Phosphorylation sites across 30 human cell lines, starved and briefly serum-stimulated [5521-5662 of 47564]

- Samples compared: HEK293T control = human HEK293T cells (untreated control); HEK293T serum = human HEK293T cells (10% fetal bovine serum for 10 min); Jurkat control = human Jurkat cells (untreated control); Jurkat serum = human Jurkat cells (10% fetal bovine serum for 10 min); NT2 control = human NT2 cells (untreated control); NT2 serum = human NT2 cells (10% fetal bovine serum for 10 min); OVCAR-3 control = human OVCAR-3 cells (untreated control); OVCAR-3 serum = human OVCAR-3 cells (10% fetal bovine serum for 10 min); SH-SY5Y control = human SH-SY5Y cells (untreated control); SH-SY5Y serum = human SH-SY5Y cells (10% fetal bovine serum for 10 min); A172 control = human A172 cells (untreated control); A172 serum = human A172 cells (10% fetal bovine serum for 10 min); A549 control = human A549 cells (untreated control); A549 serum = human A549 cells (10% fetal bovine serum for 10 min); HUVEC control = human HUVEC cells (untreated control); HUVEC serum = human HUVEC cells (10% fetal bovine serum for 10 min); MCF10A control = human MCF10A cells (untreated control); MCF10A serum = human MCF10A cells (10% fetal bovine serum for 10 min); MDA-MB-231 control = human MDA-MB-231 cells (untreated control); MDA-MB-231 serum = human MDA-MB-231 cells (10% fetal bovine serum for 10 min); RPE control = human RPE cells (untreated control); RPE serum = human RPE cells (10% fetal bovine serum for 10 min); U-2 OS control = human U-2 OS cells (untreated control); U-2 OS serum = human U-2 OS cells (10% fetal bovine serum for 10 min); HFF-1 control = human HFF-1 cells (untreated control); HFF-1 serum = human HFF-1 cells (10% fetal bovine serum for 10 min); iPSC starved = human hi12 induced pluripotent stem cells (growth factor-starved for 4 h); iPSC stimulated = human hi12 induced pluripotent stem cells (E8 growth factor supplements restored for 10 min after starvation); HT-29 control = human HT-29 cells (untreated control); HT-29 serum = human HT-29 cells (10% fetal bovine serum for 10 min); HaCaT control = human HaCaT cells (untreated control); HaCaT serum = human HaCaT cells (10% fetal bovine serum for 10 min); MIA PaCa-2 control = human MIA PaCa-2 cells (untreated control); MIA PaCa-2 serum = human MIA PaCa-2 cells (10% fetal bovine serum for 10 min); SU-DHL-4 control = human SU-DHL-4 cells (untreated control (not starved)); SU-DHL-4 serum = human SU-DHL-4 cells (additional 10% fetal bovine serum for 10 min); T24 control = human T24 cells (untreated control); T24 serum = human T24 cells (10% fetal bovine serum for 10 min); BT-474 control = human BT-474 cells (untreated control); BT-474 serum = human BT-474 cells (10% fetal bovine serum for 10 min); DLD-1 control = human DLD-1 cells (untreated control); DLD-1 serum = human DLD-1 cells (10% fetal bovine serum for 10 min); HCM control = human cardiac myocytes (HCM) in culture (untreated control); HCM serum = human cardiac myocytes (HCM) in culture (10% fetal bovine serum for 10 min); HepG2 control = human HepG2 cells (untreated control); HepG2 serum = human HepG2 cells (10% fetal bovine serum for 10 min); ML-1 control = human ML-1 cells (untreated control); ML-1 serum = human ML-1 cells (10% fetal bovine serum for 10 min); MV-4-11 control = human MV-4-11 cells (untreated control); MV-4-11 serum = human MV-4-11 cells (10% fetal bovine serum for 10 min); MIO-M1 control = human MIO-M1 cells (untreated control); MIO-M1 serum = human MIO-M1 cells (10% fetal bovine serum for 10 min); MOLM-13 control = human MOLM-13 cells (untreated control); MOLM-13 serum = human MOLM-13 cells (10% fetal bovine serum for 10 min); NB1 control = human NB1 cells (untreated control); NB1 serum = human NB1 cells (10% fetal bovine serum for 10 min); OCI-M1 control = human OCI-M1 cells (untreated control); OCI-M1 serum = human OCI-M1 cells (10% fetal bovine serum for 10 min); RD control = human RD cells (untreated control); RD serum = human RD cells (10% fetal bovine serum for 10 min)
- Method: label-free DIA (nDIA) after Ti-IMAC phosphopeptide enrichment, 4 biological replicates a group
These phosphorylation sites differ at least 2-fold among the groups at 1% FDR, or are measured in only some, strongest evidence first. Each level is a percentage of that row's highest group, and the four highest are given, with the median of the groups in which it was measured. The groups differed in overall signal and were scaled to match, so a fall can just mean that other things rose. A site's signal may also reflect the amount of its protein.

- ARK2N S67 [Q96B23]  Jurkat control (100), Jurkat serum (59), MIO-M1 control (37), HaCaT control (31), median of 56 (4)
- APBA1 S80 [Q02410]  HFF-1 serum (100), HFF-1 control (94), HUVEC serum (73), MV-4-11 serum (55), median of 26 (10)
- MGA S2921 [Q8IWI9]  SH-SY5Y serum (100), SH-SY5Y control (95), iPSC stimulated (94), NT2 serum (83), median of 56 (26)
- NDRG1 S333 [Q92597]  OVCAR-3 serum (100), OVCAR-3 control (96), MOLM-13 serum (34), A549 control (33), median of 38 (13)
- PTPRJ S1009 [Q12913]  RPE serum (100), RPE control (96), OVCAR-3 control (78), OVCAR-3 serum (74), median of 36 (5)
- ERBB4 T731 [Q15303]  BT-474 serum (100), BT-474 control (88), HepG2 serum (7), ML-1 serum (6), median of 24 (3)
- DLC1 S577 [Q96QB1]  HUVEC control (100), HUVEC serum (71), RPE control (43), HFF-1 control (19), median of 32 (5)
- MAP1A S2366 [P78559]  HFF-1 control (100), RD control (83), A172 control (82), RD serum (81), median of 38 (21)
- EPHB4 T976 [P54760]  HUVEC control (100), HUVEC serum (99), HT-29 serum (91), MIO-M1 control (82), median of 54 (32)
- FAM83H S647 [Q6ZRV2]  HaCaT control (100), MCF10A control (92), BT-474 serum (80), BT-474 control (72), median of 46 (7)
- FAM117A S319 [Q9C073]  OCI-M1 serum (100), OCI-M1 control (99), Jurkat serum (39), NT2 serum (38), median of 54 (10)
- ARHGEF17 S395 [Q96PE2]  HFF-1 serum (100), HFF-1 control (72), U-2 OS serum (65), A172 serum (51), median of 34 (8)
- RAB11FIP4 S527 [Q86YS3]  HepG2 serum (100), OVCAR-3 serum (85), OVCAR-3 control (79), SU-DHL-4 control (78), median of 24 (31)
- KMT2E S1359 [Q8IZD2]  SU-DHL-4 control (100), HT-29 control (91), HT-29 serum (85), MV-4-11 serum (78), median of 60 (32)
- ANKRD34A S409 [Q69YU3]  NB1 serum (100), NB1 control (73), HFF-1 serum (70), HFF-1 control (70), median of 30 (8)
- CEP72 S404 [Q9P209]  Jurkat control (100), Jurkat serum (94), SU-DHL-4 serum (63), OCI-M1 control (50), median of 50 (9)
- PPP1R18 S401 [Q6NYC8]  MIO-M1 control (100), RPE control (89), HCM control (77), MIO-M1 serum (75), median of 56 (14)
- TPD52 S159 [P55327]  HT-29 control (100), BT-474 control (61), HT-29 serum (51), ML-1 control (48), median of 26 (14)
- HSD17B7 S177 [P56937]  MCF10A control (100), MCF10A serum (76), HepG2 serum (30), HepG2 control (26), median of 34 (3)
- AP1B1 S786 [Q10567]  MCF10A control (100), MCF10A serum (99), HepG2 serum (64), NB1 control (56), median of 50 (25)
- CSF1 S533 [P09603]  ML-1 control (100), MIO-M1 control (99), HFF-1 control (69), MIO-M1 serum (65), median of 50 (10)
- GIT2 S514 [Q14161]  HFF-1 control (100), HFF-1 serum (85), HCM serum (53), HCM control (38), median of 56 (9)
- PHKA1 S981 [P46020]  HFF-1 control (100), A172 control (70), A549 control (65), NB1 control (64), median of 54 (22)
- JUNB T104 [P17275]  HCM serum (100), HCM control (61), MCF10A serum (41), MCF10A control (39), median of 34 (15)
- PAG1 S150 [Q9NWQ8]  SU-DHL-4 serum (100), SU-DHL-4 control (97), RD control (25), Jurkat serum (15), median of 24 (4)
- TMEM17 S193 [Q86X19]  HCM control (100), HCM serum (66), ML-1 serum (64), MIO-M1 serum (52), median of 46 (4)
- CSPP1 S882 [Q1MSJ5]  Jurkat control (100), Jurkat serum (98), RD control (70), SH-SY5Y control (49), median of 56 (12)
- CIC S1210 [Q96RK0]  HT-29 serum (100), HT-29 control (80), A549 control (70), MIA PaCa-2 control (67), median of 56 (25)
- MLPH S266 [Q9BV36]  BT-474 serum (100), BT-474 control (93), A549 serum (46), A549 control (45), median of 26 (7)
- JCAD Y545 [Q9P266]  HFF-1 control (100), HUVEC control (70), HUVEC serum (34), NT2 control (22), median of 18 (13)
- TRPS1 S1085 [Q9UHF7]  BT-474 serum (100), BT-474 control (77), OVCAR-3 serum (69), OVCAR-3 control (53), median of 36 (12)
- RANBP2 S1869 [P49792]  U-2 OS serum (100), HepG2 serum (99), RPE serum (92), HCM serum (88), median of 58 (38)
- RUNX1T1 S417 [Q06455]  iPSC stimulated (100), iPSC starved (95), NB1 serum (25), HFF-1 control (25), median of 22 (11)
- ANAPC1 S731 [Q9H1A4]  Jurkat control (100), Jurkat serum (91), SU-DHL-4 control (89), SU-DHL-4 serum (79), median of 58 (20)
- PLXNA1 S1635 [Q9UIW2]  MIA PaCa-2 serum (100), MIA PaCa-2 control (82), HaCaT serum (70), HaCaT control (66), median of 46 (3)
- MAST1 S789 [Q9Y2H9]  NB1 control (100), SH-SY5Y control (68), SH-SY5Y serum (56), NB1 serum (45), median of 20 (3)
- GOLGA2 S273 [Q08379]  BT-474 control (100), BT-474 serum (79), HepG2 control (64), HepG2 serum (64), median of 36 (9)
- MYO18A S74 [Q92614]  MIA PaCa-2 control (100), A172 control (65), DLD-1 control (59), MIA PaCa-2 serum (50), median of 54 (11)
- KDM4B S566 [O94953]  MV-4-11 serum (100), MV-4-11 control (89), NB1 serum (64), MOLM-13 serum (63), median of 60 (4)
- FLNB Y1530 [O75369]  HUVEC serum (100), HUVEC control (93), DLD-1 control (41), iPSC starved (40), median of 26 (21)
- POU2F1 S370 [P14859]  iPSC stimulated (100), iPSC starved (79), U-2 OS serum (68), DLD-1 serum (52), median of 60 (18)
- BAHD1 S121 [Q8TBE0]  BT-474 serum (100), ML-1 serum (82), MOLM-13 control (50), HT-29 serum (49), median of 60 (11)
- USP54 S671 [Q70EL1]  OVCAR-3 control (100), OVCAR-3 serum (79), RPE control (47), U-2 OS control (44), median of 46 (20)
- UBR5 S2369 [O95071]  HCM serum (100), HCM control (78), ML-1 serum (61), MCF10A serum (56), median of 46 (12)
- SMAD5 S465 [Q99717]  HT-29 control (100), HT-29 serum (91), HaCaT control (32), NB1 control (20), median of 60 (5)
- PCDH1 S949 [Q08174]  HUVEC control (100), HUVEC serum (96), HaCaT control (58), MCF10A control (34), median of 42 (7)
- GATAD2A S340 [Q86YP4]  NT2 control (100), iPSC starved (80), NT2 serum (75), iPSC stimulated (74), median of 58 (13)
- SOD1 S99 [P00441]  Jurkat serum (100), Jurkat control (59), ML-1 control (25), U-2 OS serum (24), median of 54 (6)
- AJM1 S448 [C9J069]  A172 control (100), HT-29 control (96), HT-29 serum (88), A172 serum (69), median of 48 (5)
- NAP1L4 T58 [Q99733]  HCM control (100), HCM serum (84), MIO-M1 control (39), MIO-M1 serum (36), median of 56 (5)
- ARHGEF35 S450 [A5YM69]  DLD-1 serum (100), BT-474 serum (87), BT-474 control (34), DLD-1 control (28), median of 28 (8)
- CARMIL2 T1203 [Q6F5E8]  HCM control (100), NB1 control (50), HCM serum (41), NT2 control (41), median of 28 (10)
- CEP192 S612 [Q8TEP8]  SU-DHL-4 control (100), SU-DHL-4 serum (87), OVCAR-3 control (43), MOLM-13 serum (31), median of 54 (9)
- FAM83B S466 [Q5T0W9]  MCF10A control (100), HaCaT serum (92), MCF10A serum (83), HaCaT control (82), median of 26 (18)
- GSDME S252 [O60443]  MCF10A serum (100), HUVEC control (91), HFF-1 serum (87), HUVEC serum (84), median of 42 (21)
- PPP1R35 T84 [Q8TAP8]  Jurkat control (100), Jurkat serum (91), A549 control (81), SH-SY5Y control (70), median of 54 (20)
- ARID4B S675 [Q4LE39]  SH-SY5Y control (100), NT2 control (90), SH-SY5Y serum (87), HEK293T control (79), median of 60 (33)
- MAP4K4 S805 [O95819]  T24 control (100), T24 serum (92), HCM serum (82), NT2 control (82), median of 58 (27)
- NEK4 S461 [P51957]  MDA-MB-231 control (100), T24 control (82), MDA-MB-231 serum (78), HEK293T control (77), median of 56 (11)
- CNDP2 S299 [Q96KP4]  iPSC stimulated (100), MDA-MB-231 serum (99), iPSC starved (92), MDA-MB-231 control (74), median of 30 (14)
- GMIP S919 [Q9P107]  OCI-M1 serum (100), MV-4-11 serum (85), MV-4-11 control (85), OCI-M1 control (78), median of 60 (5)
- TUBA1B S287 [P68363]  SU-DHL-4 control (100), SU-DHL-4 serum (97), MOLM-13 serum (60), MOLM-13 control (57), median of 36 (17)
- PPIP5K2 S1016 [O43314]  NB1 serum (100), HCM serum (85), HCM control (80), NB1 control (64), median of 32 (5)
- TATDN2 S299 [Q93075]  Jurkat serum (100), MV-4-11 serum (96), SU-DHL-4 serum (73), MOLM-13 control (72), median of 42 (13)
- HARS1 S27 [P12081]  SU-DHL-4 serum (100), MCF10A serum (97), MIA PaCa-2 serum (94), MCF10A control (91), median of 40 (5)
- IQGAP2 S16 [Q13576]  HepG2 serum (100), MV-4-11 control (79), MV-4-11 serum (73), OVCAR-3 serum (61), median of 40 (10)
- SHROOM4 S1019 [Q9ULL8]  HUVEC control (100), HUVEC serum (81), MIO-M1 control (27), MIO-M1 serum (22), median of 26 (9)
- PHF2 S1056 [O75151]  T24 serum (100), HaCaT serum (73), MIO-M1 serum (62), MIA PaCa-2 serum (55), median of 52 (8)
- DCDC2 S270 [Q9UHG0]  OVCAR-3 control (100), OVCAR-3 serum (82), A549 control (64), HepG2 serum (42), median of 18 (5)
- PFKFB2 S483 [O60825]  U-2 OS serum (100), MCF10A serum (99), MCF10A control (93), OVCAR-3 serum (86), median of 58 (23)
- KIRREL1 S574 [Q96J84]  HFF-1 control (100), HFF-1 serum (78), RPE serum (61), MIO-M1 serum (50), median of 24 (8)
- ITGB1 S785 [P05556]  HCM control (100), HCM serum (76), RPE serum (76), ML-1 control (49), median of 26 (17)
- RBM33 S973 [Q96EV2]  SU-DHL-4 serum (100), SU-DHL-4 control (99), T24 serum (54), Jurkat control (36), median of 34 (3)
- NCOA1 S698 [Q15788]  RD serum (100), RD control (96), NB1 control (93), NB1 serum (92), median of 52 (13)
- SPAG1 S423 [Q07617]  MDA-MB-231 serum (100), ML-1 serum (52), MCF10A control (49), MDA-MB-231 control (46), median of 60 (11)
- GTF2B S70 [Q00403]  RD control (100), RD serum (94), iPSC starved (75), ML-1 control (73), median of 42 (16)
- NFRKB S351 [Q6P4R8]  MOLM-13 control (100), MOLM-13 serum (94), MV-4-11 serum (90), OCI-M1 serum (74), median of 60 (17)
- USP32 S1376 [Q8NFA0]  NT2 control (100), A549 control (81), BT-474 control (74), NT2 serum (66), median of 36 (16)
- NOPCHAP1 S48 [Q8N5I9]  iPSC stimulated (100), iPSC starved (95), OVCAR-3 control (35), NT2 control (27), median of 28 (7)
- FILIP1L T955 [Q4L180]  MIO-M1 control (100), A172 control (73), A172 serum (52), HepG2 control (50), median of 26 (8)
- CD2AP S514 [Q9Y5K6]  OVCAR-3 control (100), OVCAR-3 serum (92), T24 serum (73), Jurkat control (61), median of 40 (26)
- MIA2 S1202 [Q96PC5]  MOLM-13 serum (100), MOLM-13 control (94), Jurkat serum (89), OCI-M1 serum (63), median of 48 (8)
- IGF2BP2 S11 [Q9Y6M1]  HepG2 serum (100), HepG2 control (88), HUVEC control (59), HUVEC serum (52), median of 44 (8)
- RC3H2 S982 [Q9HBD1]  RPE serum (100), MCF10A control (95), MIO-M1 serum (90), MDA-MB-231 serum (86), median of 32 (22)
- AHDC1 S1403 [Q5TGY3]  RD control (100), RD serum (95), ML-1 serum (84), ML-1 control (80), median of 28 (48)
- NIFK T279 [Q9BYG3]  HaCaT control (100), Jurkat control (96), HaCaT serum (76), HEK293T control (58), median of 52 (12)
- ZNF691 S39 [Q5VV52]  Jurkat control (100), Jurkat serum (86), NT2 serum (65), SH-SY5Y serum (63), median of 58 (8)
- FOXQ1 S248 [Q9C009]  HT-29 control (100), HT-29 serum (97), HaCaT serum (58), HaCaT control (57), median of 22 (4)
- ARHGAP29 S190 [Q52LW3]  OVCAR-3 control (100), HUVEC control (91), OVCAR-3 serum (86), HUVEC serum (83), median of 52 (21)
- SHC1 S139 [P29353]  MCF10A serum (100), T24 control (80), ML-1 serum (59), OVCAR-3 control (54), median of 58 (8)
- PLEKHA1 S332 [Q9HB21]  MCF10A serum (100), MCF10A control (91), HaCaT serum (82), A549 serum (60), median of 58 (10)
- PASK S1280 [Q96RG2]  NT2 control (100), iPSC stimulated (83), iPSC starved (77), NT2 serum (74), median of 44 (9)
- PLEKHG3 S827 [A1L390]  U-2 OS serum (100), U-2 OS control (90), MCF10A serum (78), MCF10A control (76), median of 54 (18)
- HMGCS1 S495 [Q01581]  Jurkat serum (100), Jurkat control (99), iPSC stimulated (78), iPSC starved (73), median of 60 (8)
- KSR2 S399 [Q6VAB6]  HUVEC control (100), HUVEC serum (83), ML-1 control (17), ML-1 serum (12), median of 24 (2)
- SLC4A7 S556 [Q9Y6M7]  HUVEC serum (100), SU-DHL-4 control (80), SU-DHL-4 serum (73), MCF10A control (64), median of 52 (13)
- PCDH7 S974 [O60245]  RD serum (100), RD control (98), HaCaT control (57), RPE control (48), median of 36 (13)
- TRIM24 S685 [O15164]  DLD-1 serum (100), iPSC stimulated (81), iPSC starved (62), MV-4-11 serum (49), median of 50 (15)
- SHTN1 S506 [A0MZ66]  BT-474 serum (100), DLD-1 control (94), HT-29 control (93), HT-29 serum (93), median of 56 (30)
- PLPPR3 S363 [Q6T4P5]  MV-4-11 serum (100), MV-4-11 control (70), MOLM-13 serum (61), MOLM-13 control (57), median of 18 (2)
- TNS1 S1152 [Q9HBL0]  HFF-1 serum (100), HFF-1 control (98), HCM serum (61), HUVEC control (58), median of 30 (11)
- KIF1A S1094 [Q12756]  iPSC stimulated (100), iPSC starved (91), BT-474 serum (44), BT-474 control (35), median of 24 (4)
- LARP4 S597 [Q71RC2]  A549 control (100), A549 serum (89), OVCAR-3 control (77), HEK293T serum (63), median of 60 (39)
- PRR36 T1082 [Q9H6K5]  NB1 control (100), A172 control (78), NB1 serum (72), A172 serum (71), median of 26 (10)
- SEC16A S569 [O15027]  BT-474 serum (100), BT-474 control (92), A172 serum (82), A172 control (74), median of 60 (31)
- SHROOM2 S456 [Q13796]  HUVEC control (100), HUVEC serum (95), NT2 serum (73), BT-474 control (60), median of 32 (17)
- CHD2 S1386 [O14647]  SU-DHL-4 serum (100), SU-DHL-4 control (64), MOLM-13 control (63), MOLM-13 serum (54), median of 40 (21)
- PSD3 S562 [Q9NYI0]  HCM control (100), RPE control (78), HFF-1 control (64), BT-474 control (60), median of 44 (6)
- FAM83G S610 [A6ND36]  MDA-MB-231 control (100), HaCaT control (78), MDA-MB-231 serum (67), HepG2 control (60), median of 38 (10)
- SHROOM3 T576 [Q8TF72]  DLD-1 control (100), DLD-1 serum (99), BT-474 serum (60), BT-474 control (55), median of 46 (11)
- PHKA2 S1044 [P46019]  HepG2 serum (100), Jurkat control (99), Jurkat serum (94), HFF-1 serum (70), median of 56 (28)
- AHNAK S501 [Q09666]  MIO-M1 serum (100), HCM control (63), HFF-1 control (55), ML-1 serum (30), median of 24 (7)
- SCAF1 S725 [Q9H7N4]  MIA PaCa-2 serum (100), HT-29 serum (99), HaCaT control (99), HaCaT serum (91), median of 46 (11)
- VIM S83 [P08670]  HFF-1 serum (100), RPE serum (91), HCM serum (83), HCM control (57), median of 40 (11)
- RAB1B T72 [Q9H0U4]  HCM serum (100), HCM control (91), RD control (23), HFF-1 serum (21), median of 46 (5)
- DICER1 S1160 [Q9UPY3]  OVCAR-3 control (100), HaCaT control (91), HaCaT serum (90), OVCAR-3 serum (90), median of 46 (31)
- ARID3A S77 [Q99856]  MOLM-13 control (100), MOLM-13 serum (97), HepG2 serum (92), HepG2 control (75), median of 42 (9)
- TOMM70 S375 [O94826]  MCF10A serum (100), MCF10A control (95), MOLM-13 serum (70), MOLM-13 control (67), median of 38 (5)
- AFF4 S90 [Q9UHB7]  SH-SY5Y serum (100), T24 control (90), ML-1 serum (64), HEK293T serum (57), median of 40 (10)
- CXADR S323 [P78310]  A549 control (100), iPSC stimulated (92), NT2 serum (84), iPSC starved (81), median of 36 (16)
- SEPTIN5 S327 [Q99719]  NB1 control (100), NB1 serum (87), HCM control (82), MIO-M1 control (62), median of 48 (11)
- KDM2A S731 [Q9Y2K7]  BT-474 control (100), HaCaT control (89), Jurkat serum (87), Jurkat control (70), median of 48 (22)
- TMUB1 T71 [Q9BVT8]  HCM control (100), MIO-M1 control (89), HepG2 control (62), ML-1 control (61), median of 52 (30)
- ARHGAP22 S359 [Q7Z5H3]  RPE serum (100), HCM serum (91), HFF-1 serum (35), HCM control (26), median of 20 (6)
- GATA2 S192 [P23769]  SH-SY5Y serum (100), SH-SY5Y control (87), OCI-M1 serum (61), OCI-M1 control (53), median of 34 (4)
- RAB11FIP5 S286 [Q9BXF6]  HCM control (100), HFF-1 control (91), RPE control (53), HFF-1 serum (49), median of 42 (16)
- INAVA S643 [Q3KP66]  A549 control (100), A549 serum (92), DLD-1 serum (84), DLD-1 control (82), median of 40 (18)
- GATAD2A S546 [Q86YP4]  NT2 control (100), iPSC starved (89), iPSC stimulated (89), Jurkat control (89), median of 48 (26)
- IRAK2 S144 [O43187]  HepG2 serum (100), HepG2 control (98), T24 control (90), T24 serum (59), median of 40 (21)
- MKI67 S2708 [P46013]  OCI-M1 control (100), OCI-M1 serum (89), DLD-1 control (68), DLD-1 serum (62), median of 48 (9)
- KLF5 T323 [Q13887]  HaCaT serum (100), HaCaT control (95), HT-29 control (76), HT-29 serum (60), median of 22 (5)
- DENND4C S989 [Q5VZ89]  NB1 control (100), NB1 serum (91), OVCAR-3 control (61), HUVEC control (57), median of 60 (7)
- ERBB2 S1054 [P04626]  BT-474 control (100), BT-474 serum (48), iPSC starved (16), iPSC stimulated (11), median of 46 (2)
- ARHGEF17 S463 [Q96PE2]  HFF-1 serum (100), HFF-1 control (83), A172 serum (75), U-2 OS control (60), median of 52 (13)
- KCNH2 S1137 [Q12809]  NB1 serum (100), NB1 control (91), ML-1 serum (76), ML-1 control (68), median of 26 (3)
- ACD S25 [Q96AP0]  U-2 OS control (100), U-2 OS serum (96), Jurkat control (88), Jurkat serum (88), median of 58 (28)
- DAG1 T790 [Q14118]  RPE serum (100), MIO-M1 serum (84), HFF-1 serum (57), MIO-M1 control (39), median of 56 (10)
- PHRF1 S1371 [Q9P1Y6]  SH-SY5Y serum (100), SH-SY5Y control (90), NT2 serum (83), NT2 control (78), median of 60 (35)
- PLEKHA5 S568 [Q9HAU0]  NT2 control (100), T24 control (83), HT-29 serum (72), T24 serum (63), median of 50 (9)
- C1orf198 T211 [Q9H425]  MIO-M1 control (100), MIO-M1 serum (84), HFF-1 serum (46), HFF-1 control (26), median of 50 (6)
- PNPLA6 T464 [Q8IY17]  HUVEC control (100), HFF-1 serum (97), HUVEC serum (85), HCM serum (83), median of 60 (24)
- SGTB S295 [Q96EQ0]  SU-DHL-4 control (100), SU-DHL-4 serum (79), T24 serum (79), MIA PaCa-2 control (63), median of 42 (10)